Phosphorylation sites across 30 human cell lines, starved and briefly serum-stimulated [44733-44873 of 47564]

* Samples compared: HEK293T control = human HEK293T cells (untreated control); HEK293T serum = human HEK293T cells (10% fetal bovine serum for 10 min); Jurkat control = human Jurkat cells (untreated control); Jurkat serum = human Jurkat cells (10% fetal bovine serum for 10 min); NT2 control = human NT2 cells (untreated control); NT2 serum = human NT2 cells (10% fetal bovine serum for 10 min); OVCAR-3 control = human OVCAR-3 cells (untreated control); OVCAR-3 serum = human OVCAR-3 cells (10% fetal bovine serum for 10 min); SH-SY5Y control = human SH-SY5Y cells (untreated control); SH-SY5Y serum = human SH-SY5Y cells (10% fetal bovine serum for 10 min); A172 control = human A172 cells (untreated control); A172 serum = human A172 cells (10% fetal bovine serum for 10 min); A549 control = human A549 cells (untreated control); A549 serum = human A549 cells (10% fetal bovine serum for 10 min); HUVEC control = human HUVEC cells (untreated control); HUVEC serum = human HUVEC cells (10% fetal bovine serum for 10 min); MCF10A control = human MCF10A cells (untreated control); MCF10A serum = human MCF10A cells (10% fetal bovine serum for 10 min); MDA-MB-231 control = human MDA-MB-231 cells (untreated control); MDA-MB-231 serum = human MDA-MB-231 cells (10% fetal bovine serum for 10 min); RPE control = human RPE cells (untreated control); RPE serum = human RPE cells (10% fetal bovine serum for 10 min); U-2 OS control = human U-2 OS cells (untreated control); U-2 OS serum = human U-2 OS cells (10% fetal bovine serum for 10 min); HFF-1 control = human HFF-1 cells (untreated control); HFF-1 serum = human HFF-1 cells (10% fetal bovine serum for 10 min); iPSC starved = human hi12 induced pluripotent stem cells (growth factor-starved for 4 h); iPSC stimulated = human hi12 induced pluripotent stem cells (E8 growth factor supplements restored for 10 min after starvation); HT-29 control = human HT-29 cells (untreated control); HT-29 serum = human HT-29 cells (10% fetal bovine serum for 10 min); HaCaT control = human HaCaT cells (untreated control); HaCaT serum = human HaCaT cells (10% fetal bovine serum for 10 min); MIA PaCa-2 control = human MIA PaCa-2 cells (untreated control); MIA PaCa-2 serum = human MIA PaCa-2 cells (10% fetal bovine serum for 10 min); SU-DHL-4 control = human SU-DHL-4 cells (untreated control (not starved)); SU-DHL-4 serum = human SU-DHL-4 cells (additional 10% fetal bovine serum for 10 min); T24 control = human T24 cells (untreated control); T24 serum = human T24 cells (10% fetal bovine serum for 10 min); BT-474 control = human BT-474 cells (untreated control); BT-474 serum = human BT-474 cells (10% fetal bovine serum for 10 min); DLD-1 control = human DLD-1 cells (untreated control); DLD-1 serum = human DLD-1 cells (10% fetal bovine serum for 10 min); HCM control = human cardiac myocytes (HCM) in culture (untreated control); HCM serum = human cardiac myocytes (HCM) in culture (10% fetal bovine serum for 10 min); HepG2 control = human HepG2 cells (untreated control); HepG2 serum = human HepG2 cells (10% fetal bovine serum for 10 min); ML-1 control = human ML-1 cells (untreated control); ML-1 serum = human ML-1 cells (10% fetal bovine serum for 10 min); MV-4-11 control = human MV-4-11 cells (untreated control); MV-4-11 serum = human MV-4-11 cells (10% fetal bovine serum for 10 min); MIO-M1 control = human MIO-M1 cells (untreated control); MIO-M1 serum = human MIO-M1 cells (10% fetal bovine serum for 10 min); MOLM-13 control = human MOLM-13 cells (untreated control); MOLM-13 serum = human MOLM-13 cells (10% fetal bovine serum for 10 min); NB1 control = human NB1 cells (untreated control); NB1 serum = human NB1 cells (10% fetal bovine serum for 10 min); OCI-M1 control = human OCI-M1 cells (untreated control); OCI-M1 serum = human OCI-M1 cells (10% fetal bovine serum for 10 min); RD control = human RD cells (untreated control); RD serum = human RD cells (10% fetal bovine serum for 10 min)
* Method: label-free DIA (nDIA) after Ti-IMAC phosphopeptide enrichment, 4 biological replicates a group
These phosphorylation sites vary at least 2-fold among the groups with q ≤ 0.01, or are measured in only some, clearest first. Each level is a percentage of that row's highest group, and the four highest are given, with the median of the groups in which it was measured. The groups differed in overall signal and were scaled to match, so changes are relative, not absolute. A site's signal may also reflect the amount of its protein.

gene,residue,accession,protein,levels
ATP2B1,S580,P20020,Plasma membrane calcium-transporting ATPase 1,"HFF-1 control (100), MIO-M1 serum (90), MIO-M1 control (53), HFF-1 serum (32), median of 6 (32)"
CAPG,S318,P40121,Macrophage-capping protein,"Jurkat control (100), Jurkat serum (95), MV-4-11 serum (31), MV-4-11 control (15)"
HADHB,Y71,P55084,"Trifunctional enzyme subunit beta, mitochondrial","BT-474 control (100), BT-474 serum (99), HCM serum (86), HUVEC control (30), median of 8 (21)"
MAP3K20,S275,Q9NYL2,Mitogen-activated protein kinase kinase kinase 20,"MCF10A control (100), MCF10A serum (28), RD control (19), RD serum (12)"
GPRC5C,S311,Q9NQ84,G-protein coupled receptor family C group 5 member C,"ML-1 serum (100), ML-1 control (66), NB1 control (22), NB1 serum (13)"
TUT4,S1065,Q5TAX3,Terminal uridylyltransferase 4,"HepG2 serum (100), HepG2 control (74), OCI-M1 control (33), iPSC starved (27), median of 6 (27)"
GNB1,S31,P62873,Guanine nucleotide-binding protein G(I)/G(S)/G(T) subunit beta-1,"HCM control (100), ML-1 control (69), OVCAR-3 control (39), ML-1 serum (39), median of 10 (14)"
ATXN2L,S678,Q8WWM7,Ataxin-2-like protein,"U-2 OS serum (100), U-2 OS control (10)"
EPS8L1,S580,Q8TE68,Epidermal growth factor receptor kinase substrate 8-like protein 1,"OVCAR-3 serum (100), BT-474 control (56), BT-474 serum (52), HT-29 serum (52), median of 8 (45)"
CTNND2,S201,Q9UQB3,Catenin delta-2,"BT-474 control (100), BT-474 serum (29), ML-1 control (21), ML-1 serum (18)"
SCFD1,S340,Q8WVM8,Sec1 family domain-containing protein 1,"MOLM-13 serum (100), MOLM-13 control (96), ML-1 control (13), ML-1 serum (13)"
CEP350,S1677,Q5VT06,Centrosome-associated protein 350,"T24 serum (100), HUVEC control (73), HUVEC serum (59), U-2 OS serum (19), median of 6 (19)"
GAB2,S2,Q9UQC2,GRB2-associated-binding protein 2,"OCI-M1 control (100), OCI-M1 serum (94), MOLM-13 control (43), SH-SY5Y control (35), median of 6 (35)"
NUP214,S1356,P35658,Nuclear pore complex protein Nup214,"OVCAR-3 control (100), HaCaT serum (97), OVCAR-3 serum (95), T24 control (94), median of 10 (59)"
SAMD4B,S231,Q5PRF9,Protein Smaug homolog 2,"OVCAR-3 control (100), OVCAR-3 serum (11)"
MYEF2,S512,Q9P2K5,Myelin expression factor 2,"SH-SY5Y control (100), SH-SY5Y serum (8)"
CEP170B,S1400,Q9Y4F5,Centrosomal protein of 170 kDa protein B,"HEK293T control (100), HUVEC serum (45), HEK293T serum (37), HUVEC control (8)"
EPB41L3,S55,Q9Y2J2,Band 4.1-like protein 3,"U-2 OS control (100), U-2 OS serum (19)"
H1-4,T4,P10412,Histone H1.4,"DLD-1 serum (100), HepG2 control (92), HepG2 serum (73), DLD-1 control (50), median of 16 (38)"
CNOT1,S450,A5YKK6,CCR4-NOT transcription complex subunit 1,"HT-29 serum (100), HT-29 control (66), MOLM-13 serum (25), MOLM-13 control (14)"
PCF11,T1541,O94913,Pre-mRNA cleavage complex 2 protein Pcf11,"BT-474 serum (100), BT-474 control (92), SH-SY5Y control (42), SH-SY5Y serum (15)"
BACE1,Y132,P56817,Beta-secretase 1,"MDA-MB-231 serum (100), MDA-MB-231 control (10)"
THRAP3,S616,Q9Y2W1,Thyroid hormone receptor-associated protein 3,"HaCaT serum (100), HCM control (46), SH-SY5Y serum (22), HaCaT control (17), median of 6 (17)"
SYNM,T1070,O15061,Synemin,"ML-1 control (100), MIO-M1 control (100), MIO-M1 serum (73), ML-1 serum (57), median of 6 (57)"
HSP90AA1,S252,P07900,Heat shock protein HSP 90-alpha,"Jurkat serum (100), Jurkat control (16)"
CCDC97,Y228,Q96F63,Coiled-coil domain-containing protein 97,"Jurkat control (100), Jurkat serum (65), MV-4-11 serum (58), MV-4-11 control (35), median of 6 (35)"
MAPKBP1,S1216,O60336,Mitogen-activated protein kinase-binding protein 1,"Jurkat serum (100), HaCaT control (95), Jurkat control (83), HFF-1 serum (62), median of 18 (38)"
PRKD2,T211,Q9BZL6,Serine/threonine-protein kinase D2,"HFF-1 serum (100), HFF-1 control (8)"
U2AF2,S414,P26368,Splicing factor U2AF 65 kDa subunit,"MV-4-11 serum (100), MV-4-11 control (63), MOLM-13 serum (48), OCI-M1 serum (42), median of 8 (30)"
PSMD11,S55,O00231,26S proteasome non-ATPase regulatory subunit 11,"MOLM-13 serum (100), OCI-M1 serum (99), OCI-M1 control (92), SU-DHL-4 control (77), median of 6 (77)"
MAP4,T874,P27816,Microtubule-associated protein 4,"HCM control (100), HCM serum (65), MIO-M1 serum (15), MIO-M1 control (11)"
PRRC2B,S1399,Q5JSZ5,Protein PRRC2B,"HFF-1 control (100), HFF-1 serum (63), HCM control (32), HepG2 serum (31), median of 8 (27)"
OSBPL9,S314,Q96SU4,Oxysterol-binding protein-related protein 9,"T24 control (100), T24 serum (13)"
ARHGAP29,S1089,Q52LW3,Rho GTPase-activating protein 29,"HCM control (100), HCM serum (39), MDA-MB-231 control (18), MDA-MB-231 serum (16)"
RASAL2,S838,Q9UJF2,Ras GTPase-activating protein nGAP,"HaCaT serum (100), HaCaT control (85), OVCAR-3 control (47), OVCAR-3 serum (13)"
BLTP1,T2605,Q2LD37,Bridge-like lipid transfer protein family member 1,"ML-1 control (100), ML-1 serum (95), U-2 OS serum (16), U-2 OS control (13)"
NRDC,S332,O43847,Nardilysin,"MV-4-11 control (100), OCI-M1 serum (22), OCI-M1 control (16), MV-4-11 serum (13)"
ADCY6,S2,O43306,Adenylate cyclase type 6,"ML-1 control (100), ML-1 serum (57), SH-SY5Y serum (48), OVCAR-3 control (32), median of 8 (31)"
SHROOM2,T1096,Q13796,Protein Shroom2,"HUVEC serum (100), NT2 serum (58), HUVEC control (42), NT2 control (27), median of 6 (27)"
SMARCD2,T531,Q92925,SWI/SNF-related matrix-associated actin-dependent regulator of chromatin subfamily D member 2,"MV-4-11 serum (100), MV-4-11 control (84), MOLM-13 control (52), MOLM-13 serum (47), median of 6 (47)"
ERBIN,S399,Q96RT1,Erbin,"HFF-1 control (100), A172 serum (54), HFF-1 serum (41), ML-1 control (13), median of 6 (13)"
CACYBP,Y71,Q9HB71,Calcyclin-binding protein,"Jurkat control (100), Jurkat serum (55), MOLM-13 control (46), A172 serum (30), median of 8 (29)"
RANBP2,S1450,P49792,E3 SUMO-protein ligase RanBP2,"NT2 serum (100), MIA PaCa-2 control (93), MIA PaCa-2 serum (78), NT2 control (12)"
PA2G4,T279,Q9UQ80,Proliferation-associated protein 2G4,"MOLM-13 serum (100), MOLM-13 control (87), SU-DHL-4 control (26), MV-4-11 serum (26), median of 8 (16)"
FLNB,T2553,O75369,Filamin-B,"HaCaT control (100), HaCaT serum (71), MOLM-13 serum (70), MOLM-13 control (9)"
ANXA2,T123,P07355,Annexin A2,"T24 control (100), T24 serum (13)"
KIF21A,S1673,Q7Z4S6,Kinesin-like protein KIF21A,"A549 serum (100), SH-SY5Y serum (41), A549 control (35), OVCAR-3 serum (31), median of 8 (26)"
MYO5B,S1642,Q9ULV0,Unconventional myosin-Vb,"DLD-1 serum (100), MCF10A serum (85), MCF10A control (79), DLD-1 control (17)"
ABCC5,T41,O15440,ATP-binding cassette sub-family C member 5,"HepG2 serum (100), ML-1 control (68), HepG2 control (66), MIO-M1 serum (34), median of 8 (31)"
ATRX,S706,P46100,Transcriptional regulator ATRX,"MIA PaCa-2 control (100), SH-SY5Y control (81), T24 serum (65), T24 control (24), median of 6 (24)"
GAPVD1,S851,Q14C86,GTPase-activating protein and VPS9 domain-containing protein 1,"RPE control (100), RPE serum (8)"
ATR,S436,Q13535,Serine/threonine-protein kinase ATR,"DLD-1 serum (100), OVCAR-3 serum (94), A172 control (53), A549 serum (35), median of 16 (23)"
ESPL1,S1125,Q14674,Separin,"OVCAR-3 control (100), OVCAR-3 serum (13)"
SYNPO2L,T713,Q9H987,Synaptopodin 2-like protein,"RD control (100), RD serum (92), HFF-1 serum (38), HFF-1 control (19)"
RBM20,S865,Q5T481,RNA-binding protein 20,"SH-SY5Y serum (100), NB1 serum (41), NB1 control (23), A549 serum (21), median of 6 (21)"
PKMYT1,T260,Q99640,Membrane-associated tyrosine- and threonine-specific cdc2-inhibitory kinase,"HEK293T control (100), HEK293T serum (90), SH-SY5Y serum (11), SH-SY5Y control (10)"
OSBP,S385,P22059,Oxysterol-binding protein 1,"Jurkat serum (100), U-2 OS serum (92), Jurkat control (87), U-2 OS control (36), median of 6 (36)"
FAT3,S4381,Q8TDW7,Protocadherin Fat 3,"iPSC stimulated (100), NT2 serum (65), iPSC starved (29), MIO-M1 control (20), median of 6 (20)"
EXOSC10,S766,Q01780,Exosome complex component 10,"A549 serum (100), A549 control (9)"
SRF,S103,P11831,Serum response factor,"MV-4-11 control (100), MV-4-11 serum (10)"
DISC1,S241,Q9NRI5,Disrupted in schizophrenia 1 protein,"OVCAR-3 serum (100), OVCAR-3 control (8)"
REPS2,S195,Q8NFH8,RalBP1-associated Eps domain-containing protein 2,"OVCAR-3 serum (100), OVCAR-3 control (14)"
PLCE1,T1078,Q9P212,"1-phosphatidylinositol 4,5-bisphosphate phosphodiesterase epsilon-1","ML-1 serum (100), ML-1 control (59), MIO-M1 serum (55), MIO-M1 control (11)"
HAUS8,S357,Q9BT25,HAUS augmin-like complex subunit 8,"SH-SY5Y control (100), iPSC stimulated (91), SH-SY5Y serum (90), MV-4-11 control (85), median of 28 (42)"
C10orf105,S95 and/or S99,Q8TEF2,Uncharacterized protein C10orf105,"HFF-1 serum (100), HFF-1 control (13)"
RB1,S443,P06400,Retinoblastoma-associated protein,"SU-DHL-4 control (100), SU-DHL-4 serum (95), MOLM-13 control (29), MOLM-13 serum (22)"
ALMS1,S3955,Q8TCU4,Centrosome-associated protein ALMS1,"DLD-1 control (100), HT-29 serum (83), HT-29 control (72), DLD-1 serum (8)"
RPS6KA5,S695,O75582,Ribosomal protein S6 kinase alpha-5,"MV-4-11 control (100), MV-4-11 serum (10)"
NOL11,S283,Q9H8H0,Nucleolar protein 11,"HT-29 serum (100), HT-29 control (79), HEK293T control (40), HEK293T serum (14), median of 6 (14)"
SLFN13,Y163,Q68D06,Schlafen family member 13,"T24 serum (100), T24 control (15)"
ATXN1,Y247,P54253,Ataxin-1,"SH-SY5Y control (100), SH-SY5Y serum (100), Jurkat serum (51), OVCAR-3 control (32), median of 10 (30)"
DAB2,Y38,P98082,Disabled homolog 2,"A172 control (100), A172 serum (14)"
PAWR,S15,Q96IZ0,PRKC apoptosis WT1 regulator protein,"BT-474 control (100), BT-474 serum (8)"
TNS2,S1247,Q63HR2,Tensin-2,"HFF-1 control (100), HFF-1 serum (89), ML-1 control (79), ML-1 serum (11)"
RBM3,S71,P98179,RNA-binding protein 3,"T24 serum (100), HT-29 serum (59), SU-DHL-4 control (59), SU-DHL-4 serum (55), median of 8 (45)"
MEDAG,S274,Q5VYS4,Mesenteric estrogen-dependent adipogenesis protein,"HUVEC control (100), HUVEC serum (77), HCM serum (47), HCM control (32)"
SLAIN2,S298,Q9P270,SLAIN motif-containing protein 2,"HaCaT control (100), HaCaT serum (16)"
PCDHA4,S773,Q9UN74,Protocadherin alpha-4,"NB1 control (100), RD serum (95), iPSC starved (73), RD control (59), median of 8 (42)"
ZNF462,S1082,Q96JM2,Zinc finger protein 462,"iPSC stimulated (100), iPSC starved (86), OVCAR-3 serum (19), OVCAR-3 control (15)"
CYTH1,S311,Q15438,Cytohesin-1,"MOLM-13 serum (100), MOLM-13 control (97), SU-DHL-4 control (86), SU-DHL-4 serum (65), median of 6 (65)"
ALMS1,S3131,Q8TCU4,Centrosome-associated protein ALMS1,"NT2 serum (100), U-2 OS serum (57), NT2 control (29), U-2 OS control (9)"
CYB5R1,S150,Q9UHQ9,NADH-cytochrome b5 reductase 1,"ML-1 control (100), ML-1 serum (76), HCM control (34), MCF10A control (32), median of 6 (32)"
EEF1A1,T226,P68104,Elongation factor 1-alpha 1,"Jurkat control (100), DLD-1 control (32), DLD-1 serum (8), Jurkat serum (8)"
EFNB1,Y317,P98172,Ephrin-B1,"HT-29 control (100), HT-29 serum (73), HaCaT control (54), MCF10A control (45), median of 6 (45)"
SECISBP2L,S270,Q93073,Selenocysteine insertion sequence-binding protein 2-like,"Jurkat serum (100), U-2 OS control (49), U-2 OS serum (25), Jurkat control (16)"
UHRF1,S368,Q96T88,E3 ubiquitin-protein ligase UHRF1,"MOLM-13 serum (100), SH-SY5Y control (89), HEK293T control (44), SH-SY5Y serum (41), median of 14 (22)"
CEP192,S2098,Q8TEP8,Centrosomal protein of 192 kDa,"RD serum (100), SH-SY5Y control (88), T24 control (83), OVCAR-3 control (79), median of 44 (49)"
NAIP,S1398,Q13075,Baculoviral IAP repeat-containing protein 1,"MV-4-11 control (100), MV-4-11 serum (90), MOLM-13 serum (32), MOLM-13 control (24)"
TSHZ1,T852,Q6ZSZ6,Teashirt homolog 1,"HFF-1 control (100), HFF-1 serum (57), RD control (17), RD serum (13)"
MEF2A,T253,Q02078,Myocyte-specific enhancer factor 2A,"HUVEC control (100), HUVEC serum (53), SH-SY5Y serum (52), MV-4-11 control (27), median of 6 (27)"
AHCY,S198,P23526,Adenosylhomocysteinase,"MCF10A control (100), MCF10A serum (44), HaCaT control (11), HaCaT serum (8)"
LMNA,S414,P02545,Prelamin-A/C,"HaCaT control (100), HaCaT serum (61), OVCAR-3 control (24), T24 serum (13), median of 6 (13)"
ATRX,S930,P46100,Transcriptional regulator ATRX,"BT-474 serum (100), iPSC stimulated (92), BT-474 control (84), DLD-1 serum (75), median of 12 (27)"
MAP7D2,Y194,Q96T17,MAP7 domain-containing protein 2,"ML-1 control (100), ML-1 serum (58), SH-SY5Y serum (56), iPSC stimulated (52), median of 6 (52)"
PPFIA2,S689,O75334,Liprin-alpha-2,"NB1 control (100), NB1 serum (9)"
VCL,S383,P18206,Vinculin,"RPE control (100), HCM control (90), HCM serum (83), RPE serum (83), median of 18 (50)"
IGF2R,Y1583,P11717,Cation-independent mannose-6-phosphate receptor,"DLD-1 control (100), DLD-1 serum (14)"
SREBF2,S1141,Q12772,Sterol regulatory element-binding protein 2,"BT-474 serum (100), BT-474 control (52), MCF10A serum (14), MCF10A control (12)"
RIPK3,S227,Q9Y572,Receptor-interacting serine/threonine-protein kinase 3,"MV-4-11 control (100), MOLM-13 control (82), MOLM-13 serum (49), MV-4-11 serum (12)"
ARMCX2,S213,Q7L311,Armadillo repeat-containing X-linked protein 2,"ML-1 serum (100), ML-1 control (84), HUVEC control (35), HUVEC serum (33)"
KANK4,S74,Q5T7N3,KN motif and ankyrin repeat domain-containing protein 4,"MIA PaCa-2 control (100), HepG2 control (63), HepG2 serum (61), MIA PaCa-2 serum (51), median of 6 (51)"
IKZF5,S200,Q9H5V7,Zinc finger protein Pegasus,"OCI-M1 control (100), OCI-M1 serum (63), RD serum (59), DLD-1 serum (34), median of 10 (22)"
PAX9,Y217,P55771,Paired box protein Pax-9,"SU-DHL-4 control (100), SU-DHL-4 serum (94), BT-474 serum (67), HaCaT control (59), median of 8 (35)"
TXNDC5,S285,Q8NBS9,Thioredoxin domain-containing protein 5,"MV-4-11 serum (100), MOLM-13 serum (35), MOLM-13 control (29), MV-4-11 control (18)"
TAOK2,S411,Q9UL54,Serine/threonine-protein kinase TAO2,"ML-1 serum (100), ML-1 control (75), MIO-M1 serum (64), MIO-M1 control (11)"
KTN1,S1181,Q86UP2,Kinectin,"SH-SY5Y control (100), T24 serum (98), RD control (73), RD serum (62), median of 10 (35)"
HCK,Y330,P08631,Tyrosine-protein kinase HCK,"MV-4-11 serum (100), MV-4-11 control (83), MOLM-13 serum (35), MOLM-13 control (34)"
PUS7,T64,Q96PZ0,Pseudouridylate synthase 7 homolog,"NT2 serum (100), MIA PaCa-2 control (92), MIA PaCa-2 serum (33), NT2 control (15)"
TP53BP1,S1634,Q12888,TP53-binding protein 1,"RD control (100), T24 serum (99), SH-SY5Y serum (86), RD serum (80), median of 8 (45)"
PPARGC1A,S266,Q9UBK2,Peroxisome proliferator-activated receptor gamma coactivator 1-alpha,"ML-1 control (100), ML-1 serum (42), NB1 control (33), NB1 serum (16)"
NUP35,S298,Q8NFH5,Nucleoporin NUP35,"T24 serum (100), T24 control (11)"
MACF1,S2466,Q9UPN3,"Microtubule-actin cross-linking factor 1, isoforms 1/2/3/4/5","HCM serum (100), HUVEC serum (93), HUVEC control (84), RD serum (66), median of 10 (45)"
NIPBL,T1734,Q6KC79,Nipped-B-like protein,"OCI-M1 control (100), OCI-M1 serum (89), RD control (31), RD serum (27)"
SHROOM3,T434,Q8TF72,Protein Shroom3,"SH-SY5Y serum (100), HEK293T serum (26), MDA-MB-231 control (20), MDA-MB-231 serum (15), median of 6 (15)"
NBEAL2,S1309,Q6ZNJ1,Neurobeachin-like protein 2,"HT-29 control (100), HT-29 serum (97), MCF10A control (63), BT-474 serum (50), median of 8 (46)"
HSP90AB1,S490,P08238,Heat shock protein HSP 90-beta,"Jurkat control (100), Jurkat serum (87), DLD-1 control (60), MOLM-13 control (50), median of 10 (39)"
ABCC5,Y10,O15440,ATP-binding cassette sub-family C member 5,"BT-474 control (100), BT-474 serum (68), MCF10A serum (65), MCF10A control (13)"
ZHX3,S899,Q9H4I2,Zinc fingers and homeoboxes protein 3,"ML-1 serum (100), ML-1 control (82), U-2 OS serum (56), HFF-1 control (46), median of 10 (36)"
BLTP1,S1287,Q2LD37,Bridge-like lipid transfer protein family member 1,"ML-1 control (100), iPSC stimulated (26), ML-1 serum (23), iPSC starved (9)"
GDF15,S39,Q99988,Growth/differentiation factor 15,"MDA-MB-231 serum (100), MDA-MB-231 control (56), HepG2 serum (39), HepG2 control (11)"
DIRAS2,Y36,Q96HU8,GTP-binding protein Di-Ras2,"DLD-1 serum (100), NB1 control (16), NB1 serum (12), DLD-1 control (11)"
GBE1,S140,Q04446,"1,4-alpha-glucan-branching enzyme","HCM control (100), HCM serum (47), MOLM-13 serum (17), MOLM-13 control (12)"
DZIP1L,T179,Q8IYY4,Cilium assembly protein DZIP1L,"MIO-M1 control (100), MIO-M1 serum (44), HCM control (33), HCM serum (15)"
GPATCH8,S637,Q9UKJ3,G patch domain-containing protein 8,"HepG2 control (100), HepG2 serum (8)"
ANK3,S2256,Q12955,Ankyrin-3,"HCM serum (100), HCM control (75), OVCAR-3 serum (21), OVCAR-3 control (18)"
GPNMB,S542,Q14956,Transmembrane glycoprotein NMB,"HCM control (100), MIO-M1 serum (82), HCM serum (41), MIO-M1 control (25)"
ZMYM1,S660,Q5SVZ6,Zinc finger MYM-type protein 1,"HepG2 serum (100), HepG2 control (97), RD control (91), HT-29 serum (58), median of 6 (58)"
SHC3,S470,Q92529,SHC-transforming protein 3,"RPE control (100), RPE serum (92), NB1 serum (87), NB1 control (57), median of 6 (57)"
GPRIN2,S27,O60269,G protein-regulated inducer of neurite outgrowth 2,"A549 control (100), A549 serum (76), DLD-1 control (22), DLD-1 serum (16)"
SGO2,S1166,Q562F6,Shugoshin 2,"A549 serum (100), A549 control (12)"
ZNF280D,S211,Q6N043,Zinc finger protein 280D,"HT-29 serum (100), OCI-M1 control (76), OCI-M1 serum (66), HT-29 control (14)"
MAST3,S935,O60307,Microtubule-associated serine/threonine-protein kinase 3,"SU-DHL-4 serum (100), SU-DHL-4 control (99), MV-4-11 serum (93), MV-4-11 control (79), median of 8 (61)"
SPTAN1,S2066,Q13813,"Spectrin alpha chain, non-erythrocytic 1","HCM control (100), HCM serum (92), HUVEC control (28), HUVEC serum (26), median of 6 (26)"
DCP1A,S239,Q9NPI6,mRNA-decapping enzyme 1A,"SU-DHL-4 serum (100), OCI-M1 control (66), OCI-M1 serum (59), SH-SY5Y serum (37), median of 18 (24)"
GALK1,S209,P51570,Galactokinase,"MV-4-11 control (100), MV-4-11 serum (87), SU-DHL-4 serum (32), SU-DHL-4 control (25)"
HDLBP,T775,Q00341,Vigilin,"MOLM-13 serum (100), MOLM-13 control (70), OCI-M1 control (19), OCI-M1 serum (18)"
VAMP8,S5,Q9BV40,Vesicle-associated membrane protein 8,"SU-DHL-4 serum (100), OVCAR-3 control (24), OVCAR-3 serum (23), SU-DHL-4 control (15)"
PDLIM4,S188,P50479,PDZ and LIM domain protein 4,"HUVEC serum (100), HFF-1 serum (73), HFF-1 control (73), HUVEC control (27), median of 6 (27)"
EPRS1,T467,P07814,Bifunctional glutamate/proline--tRNA ligase,"MOLM-13 serum (100), OCI-M1 serum (98), OCI-M1 control (90), MOLM-13 control (74), median of 6 (74)"
PLEKHA7,S465,Q6IQ23,Pleckstrin homology domain-containing family A member 7,"HT-29 serum (100), HT-29 control (65), BT-474 control (25), OVCAR-3 serum (11), median of 6 (11)"
ZBTB40,S457,Q9NUA8,Zinc finger and BTB domain-containing protein 40,"OCI-M1 control (100), OCI-M1 serum (83), MOLM-13 control (35), HepG2 serum (31), median of 6 (31)"